**Polar metabolites and lipids (HILIC positive mode) in portal vein and cardiac plasma of C57BL/6J mice on chow, high-fat diet, or high-fat diet with vancomycin or metronidazole**

Male C57BL/6J mice, a strain prone to diet-induced obesity and insulin resistance, were fed chow or a 60%-fat diet for about eleven weeks. Two of the high-fat groups also drank water with vancomycin or metronidazole, antibiotics that deplete different parts of the gut microbiota. Plasma was taken both from the portal vein, which carries blood from the intestine to the liver, and by cardiac puncture, which reflects systemic blood after hepatic passage. Comparing the two sites separates metabolites absorbed or made in the gut from those shaped by the liver and other tissues.

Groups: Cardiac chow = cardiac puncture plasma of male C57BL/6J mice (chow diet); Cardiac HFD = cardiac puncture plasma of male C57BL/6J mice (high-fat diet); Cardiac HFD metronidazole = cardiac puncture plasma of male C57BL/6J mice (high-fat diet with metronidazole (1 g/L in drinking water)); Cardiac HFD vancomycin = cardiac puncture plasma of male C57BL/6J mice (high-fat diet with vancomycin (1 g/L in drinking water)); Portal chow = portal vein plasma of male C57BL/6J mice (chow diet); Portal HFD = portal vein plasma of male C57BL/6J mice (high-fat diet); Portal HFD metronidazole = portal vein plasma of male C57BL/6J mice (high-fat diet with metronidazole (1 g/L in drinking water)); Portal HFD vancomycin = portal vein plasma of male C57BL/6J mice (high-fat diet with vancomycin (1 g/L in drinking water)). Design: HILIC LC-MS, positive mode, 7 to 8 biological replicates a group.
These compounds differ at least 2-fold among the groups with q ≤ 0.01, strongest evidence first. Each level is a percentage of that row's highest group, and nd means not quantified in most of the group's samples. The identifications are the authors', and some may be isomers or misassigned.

metabolite	Cardiac chow	Cardiac HFD	Cardiac HFD metronidazole	Cardiac HFD vancomycin	Portal chow	Portal HFD	Portal HFD metronidazole	Portal HFD vancomycin
Trigonelline	100	<1	<1	<1	95	<1	<1	<1
Metronidazole	<1	<1	100	<1	<1	<1	100	<1
Methylguanidine	73	7	6	8	100	7	6	8
Imidazolepropionic acid	48	10	100	97	40	7	80	85
Hypoxanthine	70	99	86	100	13	2	<1	<1
Deoxyguanosine	67	91	100	73	5	4	6	2
Thiamine	100	64	62	67	49	28	27	22
N-Acetylputrescine	13	10	19	54	14	12	28	100
SM with a 18:2 acyl chain	23	86	90	100	20	77	76	82
SM with a 14:0 acyl chain	23	97	68	86	24	100	72	89
Xanthine	86	88	78	100	49	5	2	<1
SM with a 18:1 acyl chain	35	89	88	99	31	82	82	100
Phenylacetylglycine	91	67	32	13	100	94	29	16
Aspartic acid	26	37	45	44	100	86	86	86
Phosphocholine	27	27	25	36	100	69	73	64
SM with a 18:0 acyl chain	38	82	81	100	37	81	81	99
4-Acetamidobutanoic acid	33	26	36	100	47	25	33	82
Glutamic acid	39	48	58	54	100	76	89	92
N-Acetylarginine	47	23	24	32	100	36	38	46
N-Acetylglutamine	67	33	31	44	100	46	34	36
LPE 20:4	64	95	94	100	43	60	63	78
1-Methylhistamine	82	99	100	98	52	33	43	33
LPC 20:4	49	100	90	83	43	78	69	73
CAR 4:0	100	46	43	53	96	41	33	32
6,8-Dihydroxypurine	100	34	36	74	50	16	16	22
2-Aminobutyric acid	41	67	76	100	37	59	68	95
Hydroxyproline	89	44	50	43	100	35	51	54
Putrescine	84	79	85	100	44	38	61	63
Arginine	95	99	100	92	43	42	62	60
Imidazoleacetic acid	55	32	44	44	100	74	72	94
N-Acetylphenylalanine	50	42	47	60	71	81	93	100
N-Acetyltryptophan	51	46	48	74	57	60	84	100
CAR 10:0	83	79	98	100	41	44	48	59
Carnosine	100	62	80	63	78	42	51	42
CAR 18:1;OH	54	100	79	87	43	81	65	69
Homoarginine	62	100	92	75	44	66	75	60
Glycerophosphocholine	40	48	50	47	100	56	56	57

Metronidazole is essentially confined to plasma from mice given that drug, and trigonelline, a plant-derived compound, is essentially confined to chow-fed mice. Hypoxanthine, xanthine and deoxyguanosine are far higher in cardiac than in portal plasma, whereas aspartate, glutamate and phosphocholine peak in portal plasma of chow-fed mice. Several sphingomyelins rise under the high-fat diet at both sampling sites.